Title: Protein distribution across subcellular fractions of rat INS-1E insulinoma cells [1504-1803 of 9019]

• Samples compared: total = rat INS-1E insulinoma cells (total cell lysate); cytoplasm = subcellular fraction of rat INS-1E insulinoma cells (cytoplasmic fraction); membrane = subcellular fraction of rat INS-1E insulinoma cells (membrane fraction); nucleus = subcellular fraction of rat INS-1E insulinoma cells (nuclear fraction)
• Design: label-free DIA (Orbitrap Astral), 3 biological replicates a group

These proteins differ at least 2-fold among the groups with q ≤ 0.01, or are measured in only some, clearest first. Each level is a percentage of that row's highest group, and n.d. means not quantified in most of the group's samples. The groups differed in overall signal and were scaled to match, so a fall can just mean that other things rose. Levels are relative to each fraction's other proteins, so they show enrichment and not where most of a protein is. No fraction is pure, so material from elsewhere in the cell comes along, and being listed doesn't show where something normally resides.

Pcgf2: total = 20, cytoplasm = 3, membrane = 28, nucleus = 100; Cltrn: total = 59, cytoplasm = 4, membrane = 100, nucleus = 64; Hnrnpdl: total = 27, cytoplasm = 4, membrane = 18, nucleus = 100; Slmap: total = 41, cytoplasm = 5, membrane = 100, nucleus = 34; Fermt2: total = 35, cytoplasm = 100, membrane = 5, nucleus = 5; Wdr45b: total = 41, cytoplasm = 100, membrane = 10, nucleus = 5; Ranbp3: total = 51, cytoplasm = 100, membrane = 5, nucleus = 5; Fam135a: total = 36, cytoplasm = 100, membrane = 3, nucleus = 6; Gatd1: total = 57, cytoplasm = 100, membrane = 5, nucleus = 5; Rabep2: total = 25, cytoplasm = 100, membrane = 2, nucleus = 3; Cdipt: total = 34, cytoplasm = <1, membrane = 100, nucleus = 28; Alyref: total = 24, cytoplasm = 4, membrane = 79, nucleus = 100; Prepl: total = 40, cytoplasm = 100, membrane = 22, nucleus = 4; Cox6b1: total = 59, cytoplasm = <1, membrane = 27, nucleus = 100; Pfdn6: total = 28, cytoplasm = 100, membrane = 5, nucleus = 4; Slc3a2: total = 37, cytoplasm = 2, membrane = 26, nucleus = 100; Htt: total = 30, cytoplasm = 100, membrane = 9, nucleus = 4; Asmtl: total = 31, cytoplasm = 100, membrane = 2, nucleus = n.d.; Chaf1a: total = 13, cytoplasm = 5, membrane = 24, nucleus = 100; Nepro: total = 9, cytoplasm = n.d., membrane = 4, nucleus = 100; Kti12: total = 35, cytoplasm = 100, membrane = 4, nucleus = 4; Ech1: total = 69, cytoplasm = 5, membrane = 100, nucleus = 18; Fra10ac1: total = 33, cytoplasm = 100, membrane = 5, nucleus = 31; Gtpbp1: total = 31, cytoplasm = 100, membrane = 11, nucleus = 4; Slc7a2: total = 59, cytoplasm = 4, membrane = 100, nucleus = 83; Castor2: total = 30, cytoplasm = 100, membrane = 2, nucleus = 2.
Crkl: total = 28, cytoplasm = 100, membrane = 2, nucleus = 2; Gtf3c1: total = 23, cytoplasm = 4, membrane = 52, nucleus = 100; Rilpl2: total = 32, cytoplasm = 100, membrane = 2, nucleus = n.d.; Pnpt1: total = 40, cytoplasm = 2, membrane = 100, nucleus = 17; Ctdp1: total = 60, cytoplasm = 100, membrane = 9, nucleus = 5; Cttn: total = 42, cytoplasm = 100, membrane = 4, nucleus = 92; Pacs1: total = 33, cytoplasm = 100, membrane = 13, nucleus = 5; Ube3c: total = 42, cytoplasm = 100, membrane = 11, nucleus = 4; Fn1: total = 26, cytoplasm = 3, membrane = 37, nucleus = 100; Eif2b5: total = 39, cytoplasm = 100, membrane = 19, nucleus = 4; Plec: total = 100, cytoplasm = 11, membrane = 4, nucleus = 90; Arid2: total = 19, cytoplasm = 3, membrane = 24, nucleus = 100; Ei24: total = 27, cytoplasm = <1, membrane = 100, nucleus = 15; Nherf1: total = 23, cytoplasm = 100, membrane = 4, nucleus = 2; Pgrmc1: total = 49, cytoplasm = <1, membrane = 100, nucleus = 64; Kif22: total = 30, cytoplasm = 4, membrane = 80, nucleus = 100; Rcc1: total = 16, cytoplasm = 5, membrane = 31, nucleus = 100; Septin3: total = 38, cytoplasm = 100, membrane = 3, nucleus = 6; Nsfl1c: total = 24, cytoplasm = 100, membrane = 4, nucleus = 2; Zfp120: total = 8, cytoplasm = 2, membrane = 5, nucleus = 100; Uhrf2: total = 18, cytoplasm = 5, membrane = 41, nucleus = 100; Txnl4a: total = 42, cytoplasm = 100, membrane = 14, nucleus = 4; Tbc1d1: total = 26, cytoplasm = 100, membrane = 3, nucleus = 4; Tmod1: total = 13, cytoplasm = 11, membrane = 3, nucleus = 100; Zbtb4: total = 5, cytoplasm = n.d., membrane = 4, nucleus = 100; Stk38l: total = 29, cytoplasm = 100, membrane = 3, nucleus = n.d..
Gch1: total = 28, cytoplasm = 100, membrane = 4, nucleus = 4; Mms19: total = 40, cytoplasm = 100, membrane = 5, nucleus = 4; Psmd4: total = 34, cytoplasm = 100, membrane = 15, nucleus = 5; Xxylt1: total = 42, cytoplasm = 4, membrane = 100, nucleus = 34; Klc2: total = 27, cytoplasm = 100, membrane = 5, nucleus = 24; Usp40: total = 31, cytoplasm = 100, membrane = 4, nucleus = 7; Stat5a: total = 39, cytoplasm = 100, membrane = 3, nucleus = 23; Noc2l: total = 6, cytoplasm = 1, membrane = 1, nucleus = 100; Psmb1: total = 42, cytoplasm = 100, membrane = 10, nucleus = 4; Zyx: total = 28, cytoplasm = 100, membrane = 2, nucleus = 7; Thumpd3: total = 29, cytoplasm = 100, membrane = 4, nucleus = 5; Zc3h14: total = 17, cytoplasm = 4, membrane = 11, nucleus = 100; Slit1: total = 28, cytoplasm = 5, membrane = 48, nucleus = 100; Itpr3: total = 35, cytoplasm = 5, membrane = 100, nucleus = 53; Mta3: total = 18, cytoplasm = 3, membrane = 27, nucleus = 100; Nipsnap3a: total = 44, cytoplasm = 3, membrane = 100, nucleus = 15; Thoc1: total = 28, cytoplasm = 3, membrane = 100, nucleus = 38; Calu: total = 22, cytoplasm = 1, membrane = 100, nucleus = 18; Psmb2: total = 46, cytoplasm = 100, membrane = 8, nucleus = 4; Deptor: total = 41, cytoplasm = 100, membrane = 6, nucleus = 5; Psmd10: total = 33, cytoplasm = 100, membrane = 3, nucleus = 5; Palm: total = 12, cytoplasm = 3, membrane = 19, nucleus = 100; Pphln1: total = 11, cytoplasm = n.d., membrane = 3, nucleus = 100; Stk3: total = 34, cytoplasm = 100, membrane = 5, nucleus = 8; Lsg1: total = 24, cytoplasm = 3, membrane = 51, nucleus = 100; Ykt6: total = 43, cytoplasm = 100, membrane = 4, nucleus = 11.
Mecp2: total = 19, cytoplasm = 2, membrane = 100, nucleus = 47; Hectd3: total = 33, cytoplasm = 100, membrane = 4, nucleus = 10; Trim24: total = 10, cytoplasm = 4, membrane = 8, nucleus = 100; Eml3: total = 8, cytoplasm = 3, membrane = 6, nucleus = 100; Mfsd1: total = 40, cytoplasm = 3, membrane = 100, nucleus = 76; Gnl2: total = 9, cytoplasm = 3, membrane = 9, nucleus = 100; Dmtn: total = 26, cytoplasm = 62, membrane = 5, nucleus = 100; Zfp654: total = 17, cytoplasm = 5, membrane = 32, nucleus = 100; Ncl: total = 32, cytoplasm = 4, membrane = 47, nucleus = 100; Cops2: total = 46, cytoplasm = 100, membrane = 10, nucleus = 4; Mdc1: total = 20, cytoplasm = 5, membrane = 100, nucleus = 9; Nek7: total = 30, cytoplasm = 100, membrane = 4, nucleus = 6; Uap1l1: total = 34, cytoplasm = 100, membrane = 2, nucleus = n.d.; Gss: total = 15, cytoplasm = 100, membrane = 2, nucleus = 2; Eif2b2: total = 45, cytoplasm = 100, membrane = 22, nucleus = 4; Prdx3: total = 86, cytoplasm = 3, membrane = 100, nucleus = 39; Farp1: total = 23, cytoplasm = 3, membrane = 35, nucleus = 100; Fam20c: total = 38, cytoplasm = 5, membrane = 64, nucleus = 100; Slc38a2: total = 30, cytoplasm = 3, membrane = 45, nucleus = 100; Ero1a: total = 53, cytoplasm = 2, membrane = 100, nucleus = 17; Brd7: total = 18, cytoplasm = 2, membrane = 24, nucleus = 100; Fuca1: total = 54, cytoplasm = 4, membrane = 100, nucleus = 29; Krt18: total = 17, cytoplasm = 28, membrane = 3, nucleus = 100; Eci1: total = 78, cytoplasm = 5, membrane = 100, nucleus = 18; Maged2: total = 35, cytoplasm = 100, membrane = 5, nucleus = 8; Igbp1: total = 36, cytoplasm = 100, membrane = 4, nucleus = 3.
Katnal1: total = 29, cytoplasm = 100, membrane = 5, nucleus = 6; Ppp4r1: total = 38, cytoplasm = 100, membrane = 4, nucleus = 5; Stag2: total = 25, cytoplasm = 4, membrane = 47, nucleus = 100; Ppt1: total = 60, cytoplasm = 4, membrane = 100, nucleus = 18; Armc6: total = 34, cytoplasm = 100, membrane = 3, nucleus = 4; Psma2: total = 47, cytoplasm = 100, membrane = 9, nucleus = 4; Ric8a: total = 46, cytoplasm = 100, membrane = 5, nucleus = 17; Meaf6: total = 13, cytoplasm = 4, membrane = 30, nucleus = 100; Ints11: total = 18, cytoplasm = 3, membrane = 37, nucleus = 100; Cactin: total = 6, cytoplasm = n.d., membrane = 4, nucleus = 100; Atxn7l3b: total = 53, cytoplasm = 100, membrane = 4, nucleus = 15; Adap1: total = 23, cytoplasm = 100, membrane = 8, nucleus = 3; Cadps: total = 40, cytoplasm = 100, membrane = 5, nucleus = 4; Mrpl11: total = 43, cytoplasm = 1, membrane = 100, nucleus = 32; Eef1a2: total = 24, cytoplasm = 100, membrane = 20, nucleus = 4; Pabir1: total = 13, cytoplasm = 100, membrane = 2, nucleus = n.d.; Shroom2: total = 10, cytoplasm = 10, membrane = 4, nucleus = 100; Hs1bp3: total = 31, cytoplasm = 100, membrane = 3, nucleus = 5; Bag3: total = 20, cytoplasm = 100, membrane = 4, nucleus = 4; Eef1a1l1: total = 29, cytoplasm = 100, membrane = 21, nucleus = 4; Tsfm: total = 55, cytoplasm = 2, membrane = 100, nucleus = 19; Stat2: total = 32, cytoplasm = 100, membrane = 4, nucleus = 6; Golga7b: total = 21, cytoplasm = 3, membrane = 22, nucleus = 100; Lsr: total = 34, cytoplasm = 4, membrane = 43, nucleus = 100; Dpf1: total = 13, cytoplasm = 3, membrane = 15, nucleus = 100; Mtcl2: total = 8, cytoplasm = 4, membrane = 6, nucleus = 100.
Cpd: total = 69, cytoplasm = 4, membrane = 100, nucleus = 42; Endod1: total = 58, cytoplasm = 2, membrane = 100, nucleus = 19; Setd7: total = 30, cytoplasm = 100, membrane = 3, nucleus = 6; Calr: total = 50, cytoplasm = 2, membrane = 100, nucleus = 17; Pacc1: total = 52, cytoplasm = 4, membrane = 100, nucleus = 59; Stx1a: total = 39, cytoplasm = 3, membrane = 35, nucleus = 100; Ostf1: total = 30, cytoplasm = 100, membrane = <1, nucleus = 2; Hdac4: total = 26, cytoplasm = 100, membrane = 4, nucleus = n.d.; Plcxd3: total = 40, cytoplasm = 100, membrane = 2, nucleus = 4; Tmem63b: total = 32, cytoplasm = 4, membrane = 57, nucleus = 100; Sh3gl1: total = 36, cytoplasm = 100, membrane = 4, nucleus = 4; Bet1: total = 53, cytoplasm = 4, membrane = 100, nucleus = 29; Supt16h: total = 28, cytoplasm = 5, membrane = 100, nucleus = 63; Tcof1: total = 26, cytoplasm = 4, membrane = 100, nucleus = 48; Tmem30a: total = 36, cytoplasm = 3, membrane = 49, nucleus = 100; Erap1: total = 43, cytoplasm = 2, membrane = 100, nucleus = 14; Wdr89: total = 8, cytoplasm = 5, membrane = 6, nucleus = 100; Tinf2: total = 6, cytoplasm = 4, membrane = 3, nucleus = 100; ENSRNOG00000070921: total = 40, cytoplasm = 100, membrane = 4, nucleus = 8; Prdm2: total = 8, cytoplasm = n.d., membrane = 5, nucleus = 100; Lnpk: total = 50, cytoplasm = 4, membrane = 100, nucleus = 26; Ptpn23: total = 43, cytoplasm = 100, membrane = 5, nucleus = 6; Tcp11l1: total = 35, cytoplasm = 100, membrane = 2, nucleus = 6; Acap2: total = 27, cytoplasm = 100, membrane = 2, nucleus = 4; Cd47: total = 31, cytoplasm = 3, membrane = 38, nucleus = 100; Efr3b: total = 35, cytoplasm = 5, membrane = 72, nucleus = 100.
Uck2: total = 28, cytoplasm = 100, membrane = 2, nucleus = 3; Cep120: total = 8, cytoplasm = 6, membrane = 5, nucleus = 100; Asb6: total = 36, cytoplasm = 100, membrane = 3, nucleus = 6; Zfp37: total = 25, cytoplasm = 4, membrane = 37, nucleus = 100; Vsnl1: total = 30, cytoplasm = 100, membrane = 2, nucleus = 2; Psmb8: total = 35, cytoplasm = 100, membrane = 8, nucleus = 3; A0ABK0LXE8 (Ig-like domain-containing protein): total = 58, cytoplasm = 3, membrane = 57, nucleus = 100; Epg5: total = 32, cytoplasm = 100, membrane = 5, nucleus = 6; Ankrd13d: total = 42, cytoplasm = 100, membrane = 5, nucleus = 8; Mocs3: total = 33, cytoplasm = 100, membrane = 4, nucleus = 4; Gosr2: total = 58, cytoplasm = 3, membrane = 100, nucleus = 30; Ero1b: total = 50, cytoplasm = 3, membrane = 100, nucleus = 15; Senp7: total = 7, cytoplasm = 5, membrane = 5, nucleus = 100; Zbtb10: total = 14, cytoplasm = 5, membrane = 17, nucleus = 100; Trmt5: total = 53, cytoplasm = 100, membrane = 14, nucleus = 5; Atp2b4: total = 32, cytoplasm = 6, membrane = 46, nucleus = 100; Mpi: total = 36, cytoplasm = 100, membrane = n.d., nucleus = 1; Cobll1: total = 31, cytoplasm = 100, membrane = 13, nucleus = 4; Anxa11: total = 35, cytoplasm = 100, membrane = 2, nucleus = 3; Nop14: total = 20, cytoplasm = 5, membrane = 26, nucleus = 100; Ppm1d: total = 6, cytoplasm = n.d., membrane = 3, nucleus = 100; Ttl: total = 29, cytoplasm = 100, membrane = 2, nucleus = n.d.; Baz2a: total = 8, cytoplasm = n.d., membrane = 5, nucleus = 100; Nrde2: total = 10, cytoplasm = 3, membrane = 15, nucleus = 100; Nsf: total = 39, cytoplasm = 3, membrane = 100, nucleus = 44; Rrp8: total = 5, cytoplasm = n.d., membrane = 5, nucleus = 100.
Apmap: total = 55, cytoplasm = <1, membrane = 100, nucleus = 25; Pde4d: total = 31, cytoplasm = 100, membrane = 4, nucleus = 7; Psmb6: total = 42, cytoplasm = 100, membrane = 10, nucleus = 3; Ogdhl: total = 34, cytoplasm = 1, membrane = 100, nucleus = 34; Tmem167a: total = 43, cytoplasm = 4, membrane = 100, nucleus = 18; Rpia: total = 37, cytoplasm = 100, membrane = 4, nucleus = 3; Ufc1: total = 58, cytoplasm = 100, membrane = 12, nucleus = 4; Rrm2b: total = 41, cytoplasm = 100, membrane = 3, nucleus = 5; Efhd2: total = 22, cytoplasm = 100, membrane = 3, nucleus = 5; Ric8b: total = 37, cytoplasm = 100, membrane = 3, nucleus = 6; Lyrm4: total = 58, cytoplasm = 2, membrane = 100, nucleus = 14; Cks2: total = 22, cytoplasm = 100, membrane = 4, nucleus = 5; Ppp2r2d: total = 33, cytoplasm = 100, membrane = 2, nucleus = 4; Mif: total = 100, cytoplasm = 80, membrane = 8, nucleus = 2; Cul1: total = 31, cytoplasm = 100, membrane = 6, nucleus = 6; Sepsecs: total = 34, cytoplasm = 100, membrane = 4, nucleus = 4; Mitd1: total = 25, cytoplasm = 100, membrane = 6, nucleus = 3; Npdc1: total = 57, cytoplasm = 2, membrane = 100, nucleus = 33; Gng12: total = 45, cytoplasm = 5, membrane = 55, nucleus = 100; Araf: total = 30, cytoplasm = 100, membrane = 4, nucleus = 4; Pank1: total = 40, cytoplasm = 100, membrane = 19, nucleus = 4; Rtn3: total = 67, cytoplasm = <1, membrane = 100, nucleus = 22; Tjp2: total = 8, cytoplasm = 9, membrane = 5, nucleus = 100; Ddah2: total = 33, cytoplasm = 100, membrane = 3, nucleus = 3; Ciao1: total = 49, cytoplasm = 100, membrane = 5, nucleus = 5; ENSRNOG00000062438: total = 40, cytoplasm = 100, membrane = 3, nucleus = 5.
Thoc5: total = 29, cytoplasm = 5, membrane = 100, nucleus = 38; St3gal4: total = 54, cytoplasm = 4, membrane = 100, nucleus = 82; Kpna6: total = 12, cytoplasm = 17, membrane = 4, nucleus = 100; Cfl2: total = 23, cytoplasm = 100, membrane = 3, nucleus = 19; Hnrnpa1: total = 22, cytoplasm = 3, membrane = 21, nucleus = 100; Mtr: total = 32, cytoplasm = 100, membrane = 3, nucleus = 4; Ints9: total = 17, cytoplasm = 5, membrane = 32, nucleus = 100; Trim21: total = 36, cytoplasm = 100, membrane = 2, nucleus = 7; Dnal4: total = 40, cytoplasm = 100, membrane = 5, nucleus = 23; Cfap36: total = 26, cytoplasm = 100, membrane = 3, nucleus = 8; Tmem209: total = 7, cytoplasm = n.d., membrane = 5, nucleus = 100; Ttc39c: total = 36, cytoplasm = 100, membrane = 3, nucleus = 6; Rapgef1: total = 31, cytoplasm = 100, membrane = 4, nucleus = 7; Scrn1: total = 25, cytoplasm = 100, membrane = n.d., nucleus = 2; Prpsap1: total = 31, cytoplasm = 100, membrane = 4, nucleus = 6; Dis3l2: total = 27, cytoplasm = 100, membrane = 4, nucleus = 10; Dpcd: total = 44, cytoplasm = 100, membrane = 7, nucleus = 5; Atpaf2: total = 44, cytoplasm = 3, membrane = 100, nucleus = 25; Atp6v0c: total = 26, cytoplasm = 3, membrane = 32, nucleus = 100; Plcb4: total = 40, cytoplasm = 30, membrane = 100, nucleus = 3; Acsl1: total = 44, cytoplasm = 4, membrane = 100, nucleus = 18; Exosc10: total = 12, cytoplasm = 4, membrane = 17, nucleus = 100; Igf1r: total = 49, cytoplasm = 5, membrane = 53, nucleus = 100; Plcg1: total = 35, cytoplasm = 100, membrane = 3, nucleus = 5; Sdf4: total = 28, cytoplasm = 3, membrane = 100, nucleus = 31; Vps28: total = 44, cytoplasm = 100, membrane = 5, nucleus = 7.
Ciao2b: total = 30, cytoplasm = 100, membrane = 6, nucleus = 4; Zfpl1: total = 56, cytoplasm = 3, membrane = 100, nucleus = 56; Pdia3: total = 53, cytoplasm = 3, membrane = 100, nucleus = 19; Utp11: total = 6, cytoplasm = n.d., membrane = 4, nucleus = 100; Tspan7: total = 86, cytoplasm = 3, membrane = 100, nucleus = 17; Abcc8: total = 38, cytoplasm = 2, membrane = 100, nucleus = 71; Nme3: total = 15, cytoplasm = 3, membrane = 10, nucleus = 100; Clpp: total = 78, cytoplasm = 2, membrane = 100, nucleus = 18; Rpl7l1: total = 11, cytoplasm = 4, membrane = 12, nucleus = 100; Nek9: total = 37, cytoplasm = 100, membrane = 5, nucleus = 10; Ddx31: total = 17, cytoplasm = 3, membrane = 28, nucleus = 100; Jade1: total = 16, cytoplasm = 3, membrane = 25, nucleus = 100; Slc16a10: total = 23, cytoplasm = 4, membrane = 38, nucleus = 100; Pkn1: total = 32, cytoplasm = 100, membrane = 4, nucleus = 8; Cirbp: total = 20, cytoplasm = 4, membrane = 24, nucleus = 100; Mprip: total = 10, cytoplasm = 10, membrane = 6, nucleus = 100; Brsk2: total = 32, cytoplasm = 100, membrane = 7, nucleus = 5; Plekhf2: total = 25, cytoplasm = 100, membrane = 3, nucleus = 9; Abcc3: total = 45, cytoplasm = 4, membrane = 87, nucleus = 100; Slc43a2: total = 30, cytoplasm = 3, membrane = 29, nucleus = 100; Got2: total = 75, cytoplasm = 4, membrane = 100, nucleus = 19; Crbn: total = 32, cytoplasm = 100, membrane = 4, nucleus = 5; Lonp2: total = 34, cytoplasm = 5, membrane = 100, nucleus = 58; Cops6: total = 38, cytoplasm = 100, membrane = 10, nucleus = 4; Gsk3a: total = 29, cytoplasm = 100, membrane = 6, nucleus = 4; Map3k5: total = 30, cytoplasm = 100, membrane = 4, nucleus = 8.
Bhlha15: total = 21, cytoplasm = n.d., membrane = 3, nucleus = 100; Ikbkg: total = 49, cytoplasm = 100, membrane = 4, nucleus = 7; Asah1: total = 48, cytoplasm = 4, membrane = 100, nucleus = 15; Rabep1: total = 32, cytoplasm = 100, membrane = 4, nucleus = 6; Prps1l1: total = 23, cytoplasm = 100, membrane = 5, nucleus = 6; Eif1: total = 58, cytoplasm = 100, membrane = 12, nucleus = 3; Gk: total = 9, cytoplasm = 3, membrane = 4, nucleus = 100; Ctnna2: total = 16, cytoplasm = 5, membrane = 8, nucleus = 100; Dohh: total = 21, cytoplasm = 100, membrane = 1, nucleus = n.d.; Mki67: total = 7, cytoplasm = 4, membrane = 100, nucleus = 65; Uevld: total = 36, cytoplasm = 100, membrane = 3, nucleus = 6; Crybg3: total = 41, cytoplasm = 100, membrane = 6, nucleus = 7; Prpf4: total = 13, cytoplasm = 4, membrane = 10, nucleus = 100; Usp42: total = 6, cytoplasm = n.d., membrane = 4, nucleus = 100; Ivns1abp: total = 31, cytoplasm = 100, membrane = 5, nucleus = 9; Pwp2: total = 16, cytoplasm = 4, membrane = 19, nucleus = 100; Ftsj3: total = 6, cytoplasm = 9, membrane = 4, nucleus = 100; Ddx3y: total = 10, cytoplasm = 10, membrane = 5, nucleus = 100; Nol4l: total = 19, cytoplasm = 4, membrane = 40, nucleus = 100; Tsr2: total = 15, cytoplasm = 100, membrane = 3, nucleus = 2; Brat1: total = 45, cytoplasm = 100, membrane = 6, nucleus = 7; Ttc7a: total = 16, cytoplasm = 5, membrane = 23, nucleus = 100; Vps33b: total = 38, cytoplasm = 100, membrane = 6, nucleus = 5; Ttc9: total = 23, cytoplasm = 100, membrane = 3, nucleus = n.d.; Usp4: total = 37, cytoplasm = 100, membrane = 4, nucleus = 6; App: total = 40, cytoplasm = 3, membrane = 100, nucleus = 40.
Apeh: total = 75, cytoplasm = 100, membrane = 6, nucleus = 5; Pes1: total = 9, cytoplasm = 4, membrane = 8, nucleus = 100; Phactr1: total = 35, cytoplasm = 100, membrane = 5, nucleus = 6; Capn2: total = 45, cytoplasm = 100, membrane = 4, nucleus = 3; Pip4p2: total = 47, cytoplasm = 4, membrane = 80, nucleus = 100; Glrx: total = 28, cytoplasm = 100, membrane = 1, nucleus = 2; Cfap53: total = 14, cytoplasm = <1, membrane = 7, nucleus = 100; Fxyd6: total = 12, cytoplasm = 2, membrane = 12, nucleus = 100; Patz1: total = 15, cytoplasm = 3, membrane = 20, nucleus = 100; Atp1b3: total = 46, cytoplasm = 2, membrane = 52, nucleus = 100; Ehd4: total = 42, cytoplasm = 100, membrane = 10, nucleus = 6; Erp44: total = 43, cytoplasm = 3, membrane = 73, nucleus = 100; Ubr2: total = 43, cytoplasm = 100, membrane = 5, nucleus = 10; Eed: total = 11, cytoplasm = 5, membrane = 10, nucleus = 100.